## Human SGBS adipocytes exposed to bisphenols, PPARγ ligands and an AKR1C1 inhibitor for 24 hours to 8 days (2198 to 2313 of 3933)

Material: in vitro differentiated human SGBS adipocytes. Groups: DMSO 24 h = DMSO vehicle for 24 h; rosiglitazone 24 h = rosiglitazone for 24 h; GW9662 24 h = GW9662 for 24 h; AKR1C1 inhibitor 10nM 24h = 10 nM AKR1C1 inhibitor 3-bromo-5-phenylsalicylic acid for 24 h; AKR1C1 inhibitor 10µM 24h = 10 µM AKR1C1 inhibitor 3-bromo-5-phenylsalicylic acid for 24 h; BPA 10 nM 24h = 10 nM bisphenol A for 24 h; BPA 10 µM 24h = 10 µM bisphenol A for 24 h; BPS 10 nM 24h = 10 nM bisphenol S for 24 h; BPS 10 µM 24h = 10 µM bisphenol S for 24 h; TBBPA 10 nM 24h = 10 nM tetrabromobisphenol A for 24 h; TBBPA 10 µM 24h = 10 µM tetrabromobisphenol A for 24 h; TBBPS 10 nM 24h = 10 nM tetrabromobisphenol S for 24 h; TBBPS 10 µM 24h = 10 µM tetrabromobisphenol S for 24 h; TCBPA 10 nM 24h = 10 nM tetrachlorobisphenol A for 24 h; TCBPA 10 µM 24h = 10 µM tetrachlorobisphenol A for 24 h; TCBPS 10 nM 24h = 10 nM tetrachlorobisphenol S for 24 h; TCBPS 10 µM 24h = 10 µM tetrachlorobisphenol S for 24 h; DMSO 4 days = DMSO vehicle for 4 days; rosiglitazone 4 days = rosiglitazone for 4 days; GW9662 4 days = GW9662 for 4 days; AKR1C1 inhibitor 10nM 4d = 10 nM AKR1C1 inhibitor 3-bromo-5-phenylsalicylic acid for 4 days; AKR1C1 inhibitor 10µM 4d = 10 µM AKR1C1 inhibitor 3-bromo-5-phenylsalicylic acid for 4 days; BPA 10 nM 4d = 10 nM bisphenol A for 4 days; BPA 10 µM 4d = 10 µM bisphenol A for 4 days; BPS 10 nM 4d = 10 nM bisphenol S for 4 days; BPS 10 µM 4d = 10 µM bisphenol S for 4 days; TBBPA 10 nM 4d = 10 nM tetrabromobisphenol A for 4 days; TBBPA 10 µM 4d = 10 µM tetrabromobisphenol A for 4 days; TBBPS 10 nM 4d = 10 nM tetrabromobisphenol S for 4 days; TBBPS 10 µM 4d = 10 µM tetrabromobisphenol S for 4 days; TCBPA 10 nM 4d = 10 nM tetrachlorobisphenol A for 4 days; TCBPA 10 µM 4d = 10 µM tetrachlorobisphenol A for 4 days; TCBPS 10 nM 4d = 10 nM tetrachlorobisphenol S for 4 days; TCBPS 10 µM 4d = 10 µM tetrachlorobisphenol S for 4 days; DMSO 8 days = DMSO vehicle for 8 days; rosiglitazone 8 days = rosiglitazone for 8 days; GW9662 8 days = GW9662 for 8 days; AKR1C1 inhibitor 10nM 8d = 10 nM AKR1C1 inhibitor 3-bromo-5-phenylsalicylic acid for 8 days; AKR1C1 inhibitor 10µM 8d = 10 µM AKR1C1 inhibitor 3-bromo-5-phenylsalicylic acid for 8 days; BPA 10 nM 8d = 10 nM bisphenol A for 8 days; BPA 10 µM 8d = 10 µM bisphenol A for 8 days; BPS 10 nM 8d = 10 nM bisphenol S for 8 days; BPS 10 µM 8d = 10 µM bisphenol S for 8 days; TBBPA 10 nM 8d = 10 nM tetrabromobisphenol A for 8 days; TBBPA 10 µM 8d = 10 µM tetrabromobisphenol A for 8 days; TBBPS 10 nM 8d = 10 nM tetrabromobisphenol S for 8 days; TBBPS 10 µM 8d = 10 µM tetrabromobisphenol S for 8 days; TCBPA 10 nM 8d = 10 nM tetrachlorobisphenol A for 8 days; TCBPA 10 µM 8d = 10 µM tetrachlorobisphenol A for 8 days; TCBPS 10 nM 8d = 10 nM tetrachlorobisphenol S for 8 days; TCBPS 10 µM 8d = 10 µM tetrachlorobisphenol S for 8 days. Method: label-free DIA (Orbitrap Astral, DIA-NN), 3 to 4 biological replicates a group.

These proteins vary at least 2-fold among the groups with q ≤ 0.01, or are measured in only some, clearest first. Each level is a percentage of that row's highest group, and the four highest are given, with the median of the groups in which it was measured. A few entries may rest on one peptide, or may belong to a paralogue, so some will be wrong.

SMARCA1, SWI/SNF-related matrix-associated actin-dependent regulator of chromatin subfamily A member 1 — AKR1C1 inhibitor 10µM 24h (100), BPS 10 nM 24h (98), AKR1C1 inhibitor 10nM 24h (98), TBBPS 10 nM 24h (96), median of 51 (78)
DUSP6, Dual specificity protein phosphatase 6 — TBBPA 10 µM 4d (100), TBBPS 10 µM 8d (89), TBBPS 10 µM 4d (86), TCBPA 10 µM 4d (75), median of 51 (48)
GLIPR1, Glioma pathogenesis-related protein 1 — AKR1C1 inhibitor 10nM 24h (100), DMSO 8 days (97), BPS 10 nM 4d (93), BPS 10 nM 24h (88), median of 51 (76)
C11orf96, Uncharacterized protein C11orf96 — AKR1C1 inhibitor 10nM 24h (100), BPS 10 µM 24h (92), rosiglitazone 4 days (92), TBBPA 10 µM 8d (89), median of 51 (70)
DBN1, Drebrin — DMSO 4 days (100), BPA 10 nM 4d (98), AKR1C1 inhibitor 10nM 24h (88), BPA 10 nM 24h (86), median of 51 (55)
GCHFR, GTP cyclohydrolase 1 feedback regulatory protein — TBBPS 10 µM 8d (100), TCBPS 10 nM 8d (99), TCBPA 10 nM 8d (94), DMSO 8 days (86), median of 51 (54)
VSIG10L, V-set and immunoglobulin domain-containing protein 10-like — TBBPA 10 nM 24h (100), BPA 10 µM 4d (91), TBBPA 10 µM 24h (86), AKR1C1 inhibitor 10nM 24h (86), median of 51 (68)
MT-ND5, NADH-ubiquinone oxidoreductase chain 5 — DMSO 24 h (100), GW9662 24 h (98), rosiglitazone 8 days (93), rosiglitazone 24 h (85), median of 51 (68)
MMGT1, ER membrane protein complex subunit 5 — rosiglitazone 8 days (100), TBBPS 10 µM 24h (100), TCBPS 10 nM 24h (95), TCBPS 10 µM 24h (95), median of 51 (72)
CRLS1, Cardiolipin synthase (CMP-forming) — rosiglitazone 8 days (100), DMSO 24 h (75), TBBPS 10 µM 8d (75), AKR1C1 inhibitor 10µM 8d (71), median of 51 (53)
NAT14, Probable N-acetyltransferase 14 — TBBPA 10 µM 8d (100), TCBPA 10 µM 4d (74), TCBPA 10 µM 8d (74), TBBPA 10 µM 4d (70), median of 51 (51)
CAB39L, Calcium-binding protein 39-like — AKR1C1 inhibitor 10nM 8d (100), TBBPA 10 µM 8d (88), BPA 10 nM 8d (83), TCBPA 10 nM 8d (82), median of 51 (56)
PRELID1, PRELI domain-containing protein 1, mitochondrial — TBBPS 10 µM 8d (100), rosiglitazone 4 days (80), rosiglitazone 8 days (76), TCBPS 10 µM 8d (74), median of 51 (46)
VAMP2, Vesicle-associated membrane protein 2 — TBBPA 10 µM 8d (100), rosiglitazone 24 h (87), rosiglitazone 8 days (86), TCBPS 10 nM 24h (82), median of 51 (69)
WDR75, WD repeat-containing protein 75 — AKR1C1 inhibitor 10nM 24h (100), AKR1C1 inhibitor 10µM 24h (88), DMSO 24 h (46), TCBPS 10 µM 24h (43), median of 51 (28)
COX7A2, Cytochrome c oxidase subunit 7A2, mitochondrial — BPS 10 µM 4d (100), TCBPS 10 µM 4d (97), GW9662 4 days (95), TBBPS 10 nM 4d (95), median of 51 (75)
ITFG2, KICSTOR complex protein ITFG2 — rosiglitazone 8 days (100), rosiglitazone 24 h (94), GW9662 24 h (82), TBBPS 10 µM 24h (81), median of 51 (65)
SLC35C1, GDP-fucose transporter 1 — TBBPA 10 µM 8d (100), TCBPA 10 µM 8d (73), TBBPA 10 µM 24h (68), GW9662 24 h (67), median of 51 (48)
ZNF622, Cytoplasmic 60S subunit biogenesis factor ZNF622 — TBBPA 10 µM 8d (100), TBBPA 10 µM 4d (65), BPS 10 nM 4d (64), BPS 10 nM 24h (64), median of 51 (58)
PAK1IP1, p21-activated protein kinase-interacting protein 1 — TCBPA 10 nM 24h (100), TBBPA 10 µM 8d (94), AKR1C1 inhibitor 10nM 24h (93), AKR1C1 inhibitor 10µM 24h (91), median of 51 (67)
KLHL11, Kelch-like protein 11 — TBBPA 10 µM 8d (100), TCBPA 10 µM 8d (88), TCBPA 10 µM 4d (57), TBBPA 10 µM 4d (56), median of 51 (29)
RABEP1, Rab GTPase-binding effector protein 1 — TBBPA 10 µM 8d (100), TBBPA 10 µM 4d (88), GW9662 24 h (82), DMSO 4 days (73), median of 51 (57)
PPP1R8, Nuclear inhibitor of protein phosphatase 1 — rosiglitazone 24 h (100), DMSO 24 h (94), GW9662 24 h (83), rosiglitazone 8 days (82), median of 51 (60)
TMOD1, Tropomodulin-1 — TBBPA 10 µM 8d (100), rosiglitazone 8 days (70), TBBPS 10 µM 8d (67), TBBPS 10 µM 24h (64), median of 51 (44)
ZHX1, Zinc fingers and homeoboxes protein 1 — rosiglitazone 24 h (100), rosiglitazone 8 days (82), BPA 10 nM 24h (82), TBBPS 10 µM 24h (81), median of 51 (67)
CARD19, Caspase recruitment domain-containing protein 19 — AKR1C1 inhibitor 10nM 8d (100), TCBPA 10 µM 8d (99), BPS 10 nM 8d (93), TCBPA 10 µM 4d (90), median of 51 (74)
MOCS2, Molybdopterin synthase catalytic subunit — TBBPS 10 µM 8d (100), rosiglitazone 4 days (87), rosiglitazone 8 days (86), TBBPS 10 µM 4d (86), median of 51 (65)
TUBB3, Tubulin beta-3 chain — BPA 10 nM 8d (100), TCBPS 10 nM 8d (97), TBBPS 10 nM 8d (93), BPS 10 nM 8d (91), median of 51 (77)
NDUFV3, NADH dehydrogenase [ubiquinone] flavoprotein 3, mitochondrial — TBBPS 10 µM 8d (100), rosiglitazone 8 days (100), TCBPS 10 µM 4d (97), TCBPS 10 µM 8d (95), median of 51 (77)
DCTN2, Dynactin subunit 2 — TCBPS 10 µM 4d (100), TCBPA 10 nM 4d (86), TBBPA 10 nM 4d (85), BPS 10 µM 4d (84), median of 51 (61)
DDX18, ATP-dependent RNA helicase DDX18 — AKR1C1 inhibitor 10nM 24h (100), AKR1C1 inhibitor 10µM 24h (97), TBBPA 10 µM 8d (85), BPS 10 µM 24h (70), median of 51 (53)
IFRD2, Interferon-related developmental regulator 2 — TBBPA 10 µM 8d (100), rosiglitazone 8 days (99), TBBPA 10 µM 24h (88), TCBPA 10 nM 24h (84), median of 51 (61)
POLD1, DNA polymerase delta catalytic subunit — TCBPA 10 nM 8d (100), TBBPS 10 nM 8d (100), TCBPS 10 nM 8d (97), BPS 10 µM 8d (93), median of 51 (70)
C1GALT1, Glycoprotein-N-acetylgalactosamine 3-beta-galactosyltransferase 1 — BPS 10 nM 24h (100), GW9662 24 h (98), DMSO 8 days (96), TCBPA 10 nM 24h (95), median of 51 (84)
DHRSX, Polyprenol dehydrogenase — TBBPA 10 µM 8d (100), TCBPA 10 µM 8d (85), BPS 10 µM 8d (84), TCBPS 10 µM 8d (80), median of 51 (56)
ARL6IP4, ADP-ribosylation factor-like protein 6-interacting protein 4 — rosiglitazone 24 h (100), DMSO 24 h (99), rosiglitazone 8 days (95), GW9662 24 h (94), median of 51 (63)
IK, Protein Red — AKR1C1 inhibitor 10µM 24h (100), AKR1C1 inhibitor 10nM 24h (99), TBBPS 10 nM 24h (71), TCBPS 10 µM 24h (71), median of 51 (54)
NAT10, RNA cytidine acetyltransferase — AKR1C1 inhibitor 10µM 24h (100), AKR1C1 inhibitor 10nM 24h (100), DMSO 24 h (77), TBBPS 10 nM 24h (75), median of 51 (58)
HSPB8, Heat shock protein beta-8 — TCBPS 10 µM 4d (100), TBBPS 10 µM 8d (90), TBBPS 10 µM 4d (89), TCBPS 10 µM 8d (84), median of 51 (50)
LYRM9, LYR motif-containing protein 9 — TCBPA 10 µM 4d (100), TCBPS 10 µM 8d (93), TBBPS 10 nM 8d (89), BPA 10 nM 8d (87), median of 51 (65)
ATR, Serine/threonine-protein kinase ATR — rosiglitazone 4 days (100), TCBPS 10 nM 4d (99), BPS 10 µM 8d (98), TCBPS 10 µM 4d (97), median of 50 (82)
PTPMT1, Phosphatidylglycerophosphatase and protein-tyrosine phosphatase 1 — TCBPA 10 µM 8d (100), TCBPA 10 µM 4d (95), GW9662 8 days (91), TBBPA 10 µM 4d (85), median of 51 (55)
PRDX5, Peroxiredoxin-5, mitochondrial — TBBPS 10 µM 8d (100), TBBPS 10 µM 4d (97), TCBPS 10 µM 4d (97), BPS 10 µM 4d (82), median of 51 (68)
PIGQ, Phosphatidylinositol N-acetylglucosaminyltransferase subunit Q — TBBPA 10 nM 24h (100), BPA 10 nM 24h (99), TBBPA 10 nM 8d (99), GW9662 8 days (99), median of 51 (88)
ROR1, Inactive tyrosine-protein kinase transmembrane receptor ROR1 — TBBPA 10 µM 8d (100), AKR1C1 inhibitor 10nM 8d (98), BPA 10 nM 8d (87), BPS 10 nM 8d (87), median of 51 (74)
METTL9, Protein-L-histidine N-pros-methyltransferase — TBBPS 10 µM 8d (100), rosiglitazone 8 days (97), TCBPS 10 µM 8d (97), TBBPS 10 µM 4d (94), median of 51 (76)
SARM1, NAD(+) hydrolase SARM1 — TBBPA 10 µM 8d (100), TCBPA 10 µM 8d (79), TCBPA 10 µM 4d (77), TBBPA 10 µM 4d (70), median of 51 (50)
TNFRSF10D, Tumor necrosis factor receptor superfamily member 10D — TBBPA 10 µM 8d (100), TCBPA 10 µM 8d (61), rosiglitazone 8 days (55), TBBPS 10 nM 24h (52), median of 51 (38)
LACTB2, Endoribonuclease LACTB2 — rosiglitazone 8 days (100), TBBPS 10 µM 8d (90), TCBPS 10 µM 8d (81), TCBPS 10 µM 4d (70), median of 51 (51)
CARD6, Caspase recruitment domain-containing protein 6 — BPS 10 µM 8d (100), TBBPA 10 nM 8d (97), TCBPS 10 µM 24h (97), TBBPS 10 nM 24h (96), median of 51 (82)
DDX55, ATP-dependent RNA helicase DDX55 — rosiglitazone 24 h (100), GW9662 24 h (92), TBBPS 10 µM 24h (88), rosiglitazone 8 days (87), median of 51 (62)
SLC12A9, Solute carrier family 12 member 9 — BPA 10 nM 8d (100), BPA 10 µM 8d (100), TBBPA 10 µM 8d (100), BPA 10 nM 4d (98), median of 51 (81)
RBM3, RNA-binding protein 3 — DMSO 24 h (100), GW9662 24 h (87), TBBPS 10 nM 8d (82), TCBPS 10 nM 8d (82), median of 51 (67)
CD276, CD276 antigen — TBBPA 10 µM 8d (100), BPA 10 nM 8d (76), BPA 10 µM 8d (71), BPS 10 nM 8d (69), median of 51 (56)
SPATA18, Mitochondria-eating protein — TBBPA 10 µM 8d (100), TCBPA 10 µM 8d (90), BPS 10 nM 8d (83), DMSO 8 days (76), median of 51 (56)
RIOX2, Ribosomal oxygenase 2 — TBBPA 10 µM 8d (100), TCBPA 10 µM 8d (95), TBBPA 10 µM 4d (88), rosiglitazone 8 days (83), median of 51 (53)
DDX56, Probable ATP-dependent RNA helicase DDX56 — AKR1C1 inhibitor 10nM 24h (100), AKR1C1 inhibitor 10µM 24h (98), DMSO 24 h (82), rosiglitazone 24 h (69), median of 51 (46)
DAAM1, Disheveled-associated activator of morphogenesis 1 — TCBPS 10 nM 4d (100), BPA 10 µM 4d (92), BPS 10 nM 4d (87), AKR1C1 inhibitor 10µM 4d (86), median of 51 (73)
VKORC1L1, Vitamin K epoxide reductase complex subunit 1-like protein 1 — TBBPA 10 µM 8d (100), AKR1C1 inhibitor 10µM 8d (91), BPS 10 µM 8d (82), TCBPA 10 µM 8d (77), median of 51 (58)
GDE1, Glycerophosphodiester phosphodiesterase 1 — rosiglitazone 8 days (100), TBBPS 10 µM 8d (86), TCBPS 10 µM 8d (78), rosiglitazone 4 days (73), median of 51 (57)
DENND5A, DENN domain-containing protein 5A — AKR1C1 inhibitor 10nM 8d (100), AKR1C1 inhibitor 10µM 8d (100), TCBPA 10 nM 8d (91), GW9662 8 days (90), median of 51 (77)
SYNE3, Nesprin-3 — AKR1C1 inhibitor 10nM 8d (100), AKR1C1 inhibitor 10nM 24h (95), BPA 10 µM 8d (90), BPS 10 nM 8d (90), median of 51 (65)
HAX1, HCLS1-associated protein X-1 — TBBPS 10 µM 8d (100), TCBPA 10 µM 8d (83), TCBPA 10 µM 4d (80), TBBPA 10 µM 4d (78), median of 51 (57)
ACSM3, Acyl-coenzyme A synthetase ACSM3, mitochondrial — rosiglitazone 8 days (100), rosiglitazone 4 days (50), TBBPS 10 µM 8d (50), TBBPS 10 µM 4d (42), median of 51 (28)
CETN2, Centrin-2 — TBBPS 10 µM 4d (100), TBBPS 10 µM 8d (97), TBBPS 10 µM 24h (85), rosiglitazone 4 days (84), median of 51 (67)
CNN1, Calponin-1 — TBBPA 10 µM 8d (100), TCBPA 10 µM 4d (84), AKR1C1 inhibitor 10nM 8d (82), AKR1C1 inhibitor 10nM 4d (80), median of 51 (59)
HSP90AB4P, Putative heat shock protein HSP 90-beta 4 — rosiglitazone 24 h (100), TBBPA 10 µM 8d (86), rosiglitazone 8 days (81), GW9662 24 h (71), median of 51 (43)
GTF2E1, General transcription factor IIE subunit 1 — TBBPS 10 µM 24h (100), BPS 10 µM 24h (95), TBBPS 10 nM 24h (92), BPS 10 µM 4d (90), median of 51 (76)
RPIA, Ribose-5-phosphate isomerase — TCBPA 10 nM 8d (100), TBBPS 10 nM 8d (96), TCBPS 10 nM 8d (95), BPA 10 nM 8d (89), median of 51 (66)
MED24, Mediator of RNA polymerase II transcription subunit 24 — rosiglitazone 24 h (100), GW9662 24 h (78), BPA 10 nM 24h (68), rosiglitazone 8 days (54), median of 51 (45)
ALKBH6, Probable RNA/DNA demethylase ALKBH6 — AKR1C1 inhibitor 10µM 8d (100), AKR1C1 inhibitor 10nM 8d (91), TBBPS 10 nM 8d (89), TCBPA 10 nM 4d (88), median of 51 (62)
VTI1A, Vesicle transport through interaction with t-SNAREs homolog 1A — TBBPA 10 µM 8d (100), TCBPA 10 µM 8d (78), TBBPS 10 µM 24h (71), TCBPA 10 µM 4d (70), median of 51 (61)
PRTFDC1, Phosphoribosyltransferase domain-containing protein 1 — BPA 10 nM 8d (100), TCBPS 10 nM 8d (98), BPS 10 nM 8d (91), BPA 10 µM 8d (91), median of 50 (50)
NOL11, Nucleolar protein 11 — AKR1C1 inhibitor 10nM 24h (100), AKR1C1 inhibitor 10µM 24h (98), TCBPS 10 µM 24h (53), BPS 10 nM 24h (48), median of 51 (36)
KHDRBS3, KH domain-containing, RNA-binding, signal transduction-associated protein 3 — TBBPA 10 µM 8d (100), TCBPA 10 µM 8d (75), TCBPA 10 µM 4d (73), TBBPA 10 µM 4d (71), median of 51 (42)
WNT5B, Protein Wnt-5b — TCBPA 10 µM 8d (100), TBBPA 10 µM 8d (96), TBBPA 10 µM 4d (80), TCBPA 10 µM 4d (71), median of 51 (46)
ERF, ETS domain-containing transcription factor ERF — TCBPS 10 nM 8d (100), TCBPA 10 nM 8d (92), TBBPS 10 nM 8d (91), BPA 10 nM 8d (91), median of 51 (59)
NT5DC2, 5'-nucleotidase domain-containing protein 2 — TCBPA 10 µM 8d (100), TCBPA 10 µM 4d (91), BPA 10 nM 8d (79), BPS 10 nM 8d (78), median of 51 (65)
ITGBL1, Integrin beta-like protein 1 — TBBPA 10 µM 8d (100), DMSO 24 h (95), DMSO 8 days (72), GW9662 24 h (71), median of 51 (49)
TNFSF8, Tumor necrosis factor ligand superfamily member 8 — DMSO 8 days (100), TCBPS 10 nM 24h (86), TBBPA 10 µM 24h (81), rosiglitazone 24 h (81), median of 51 (49)
FZD7, Frizzled-7 — TCBPA 10 µM 4d (100), TCBPA 10 nM 24h (88), BPA 10 nM 8d (86), TCBPA 10 µM 8d (86), median of 51 (64)
NRM, Nurim — AKR1C1 inhibitor 10nM 24h (100), TBBPA 10 µM 8d (99), AKR1C1 inhibitor 10µM 24h (87), BPA 10 nM 8d (78), median of 51 (62)
ZPR1, Zinc finger protein ZPR1 — TCBPA 10 nM 4d (100), TBBPA 10 µM 4d (96), BPA 10 nM 24h (93), BPS 10 µM 4d (91), median of 51 (63)
CNPY2, Protein canopy homolog 2 — TBBPA 10 µM 8d (100), BPA 10 nM 4d (75), DMSO 4 days (73), TCBPA 10 nM 4d (59), median of 51 (36)
ZHX2, Zinc fingers and homeoboxes protein 2 — BPA 10 nM 8d (100), AKR1C1 inhibitor 10nM 8d (99), TBBPS 10 nM 4d (97), BPS 10 nM 8d (94), median of 51 (77)
SCO2, Protein SCO2 homolog, mitochondrial — DMSO 24 h (100), rosiglitazone 8 days (92), rosiglitazone 24 h (92), GW9662 24 h (90), median of 51 (79)
ATP1B1, Sodium/potassium-transporting ATPase subunit beta-1 — AKR1C1 inhibitor 10nM 8d (100), BPA 10 nM 8d (98), AKR1C1 inhibitor 10nM 4d (83), TCBPS 10 nM 8d (81), median of 51 (53)
TIMM22, Mitochondrial import inner membrane translocase subunit Tim22 — TBBPA 10 µM 8d (100), AKR1C1 inhibitor 10nM 8d (86), TCBPA 10 µM 8d (86), AKR1C1 inhibitor 10µM 8d (86), median of 51 (64)
MT-ND1, NADH-ubiquinone oxidoreductase chain 1 — DMSO 24 h (100), rosiglitazone 8 days (99), GW9662 24 h (88), rosiglitazone 24 h (79), median of 51 (61)
SCRN1, Secernin-1 — TBBPA 10 µM 8d (100), TCBPA 10 µM 8d (72), BPA 10 nM 8d (66), GW9662 24 h (65), median of 51 (49)
ATPSCKMT, ATP synthase subunit C lysine N-methyltransferase — GW9662 8 days (100), TCBPA 10 µM 8d (98), rosiglitazone 8 days (95), GW9662 4 days (94), median of 51 (71)
CHST3, Carbohydrate sulfotransferase 3 — TCBPA 10 nM 24h (100), TCBPA 10 µM 4d (86), TCBPA 10 µM 8d (79), rosiglitazone 24 h (78), median of 51 (50)
NOP53, Ribosome biogenesis protein NOP53 — DMSO 24 h (100), rosiglitazone 24 h (98), TCBPS 10 µM 24h (97), TCBPA 10 nM 24h (96), median of 51 (68)
EMILIN1, EMILIN-1 — BPS 10 nM 8d (100), TBBPA 10 µM 8d (97), BPA 10 nM 8d (87), TBBPS 10 nM 8d (85), median of 51 (64)
TIMM8A, Mitochondrial import inner membrane translocase subunit Tim8 A — AKR1C1 inhibitor 10nM 8d (100), BPS 10 nM 8d (93), BPA 10 nM 8d (85), TBBPA 10 µM 8d (85), median of 48 (57)
AGMO, Alkylglycerol monooxygenase — TBBPA 10 µM 8d (100), TCBPA 10 µM 8d (100), TCBPS 10 µM 4d (93), rosiglitazone 24 h (90), median of 51 (53)
ZBED3, Zinc finger BED domain-containing protein 3 — AKR1C1 inhibitor 10nM 8d (100), BPA 10 nM 8d (96), TBBPA 10 nM 8d (82), BPS 10 nM 8d (80), median of 51 (56)
RHOC, Rho-related GTP-binding protein RhoC — AKR1C1 inhibitor 10nM 8d (100), TCBPS 10 nM 8d (100), BPS 10 nM 8d (97), BPA 10 nM 8d (96), median of 51 (75)
MRPS10, Small ribosomal subunit protein uS10m — rosiglitazone 24 h (100), rosiglitazone 8 days (94), GW9662 24 h (86), DMSO 24 h (82), median of 51 (70)
GTPBP8, GTP-binding protein 8 — BPS 10 µM 8d (100), TCBPA 10 µM 8d (98), AKR1C1 inhibitor 10µM 8d (96), BPA 10 µM 8d (95), median of 51 (74)
CPNE8, Copine-8 — TBBPA 10 µM 8d (100), AKR1C1 inhibitor 10nM 24h (57), TCBPA 10 µM 8d (53), BPS 10 nM 8d (41), median of 49 (25)
MGAT1, Alpha-1,3-mannosyl-glycoprotein 2-beta-N-acetylglucosaminyltransferase — TCBPA 10 µM 4d (100), TBBPA 10 µM 4d (99), TCBPA 10 µM 8d (92), TCBPA 10 µM 24h (91), median of 51 (78)
CDH6, Cadherin-6 — BPA 10 nM 8d (100), GW9662 4 days (87), TCBPA 10 nM 8d (83), BPA 10 µM 8d (81), median of 51 (52)
NFAT5, Nuclear factor of activated T-cells 5 — rosiglitazone 8 days (100), TBBPA 10 µM 8d (91), DMSO 24 h (89), rosiglitazone 24 h (89), median of 51 (56)
UBL4A, Ubiquitin-like protein 4A — TCBPS 10 nM 4d (100), TCBPS 10 µM 4d (100), TBBPS 10 nM 4d (99), BPS 10 nM 4d (96), median of 51 (79)
METAP2, Methionine aminopeptidase 2 — TBBPA 10 µM 8d (100), TCBPA 10 µM 8d (80), rosiglitazone 24 h (76), DMSO 24 h (74), median of 51 (58)
EMC8, ER membrane protein complex subunit 8 — TBBPA 10 µM 8d (100), TCBPA 10 nM 24h (93), TBBPA 10 µM 24h (91), BPA 10 µM 24h (91), median of 51 (60)
MLYCD, Malonyl-CoA decarboxylase, mitochondrial — rosiglitazone 8 days (100), rosiglitazone 4 days (74), TBBPS 10 µM 8d (69), TCBPS 10 µM 8d (68), median of 51 (53)
PLBD1, Phospholipase B-like 1 — TBBPA 10 µM 8d (100), rosiglitazone 8 days (97), TCBPA 10 nM 8d (93), TBBPS 10 µM 8d (85), median of 51 (66)
SCML2, Sex comb on midleg-like protein 2 — AKR1C1 inhibitor 10µM 24h (100), TCBPS 10 µM 24h (29), GW9662 24 h (12), DMSO 4 days (12), median of 18 (3)
TAGLN, Transgelin — AKR1C1 inhibitor 10nM 24h (100), BPS 10 µM 24h (95), TCBPA 10 nM 24h (93), AKR1C1 inhibitor 10µM 24h (92), median of 51 (75)
POP5, Ribonuclease P/MRP protein subunit POP5 — GW9662 24 h (100), DMSO 24 h (86), rosiglitazone 24 h (81), TCBPS 10 µM 24h (71), median of 51 (50)
DENND2B, DENN domain-containing protein 2B — GW9662 24 h (100), BPA 10 nM 8d (98), GW9662 4 days (92), AKR1C1 inhibitor 10nM 4d (90), median of 51 (77)
ZDHHC24, Probable palmitoyltransferase ZDHHC24 — rosiglitazone 8 days (100), GW9662 24 h (80), DMSO 8 days (78), rosiglitazone 24 h (77), median of 51 (47)
CPTP, Ceramide-1-phosphate transfer protein — BPS 10 µM 8d (100), TCBPS 10 nM 8d (93), TCBPA 10 nM 8d (93), TBBPS 10 nM 4d (92), median of 51 (82)
NDUFS8, NADH dehydrogenase [ubiquinone] iron-sulfur protein 8, mitochondrial — TCBPS 10 µM 4d (100), TCBPA 10 nM 4d (98), BPS 10 nM 4d (96), TBBPS 10 µM 8d (94), median of 51 (64)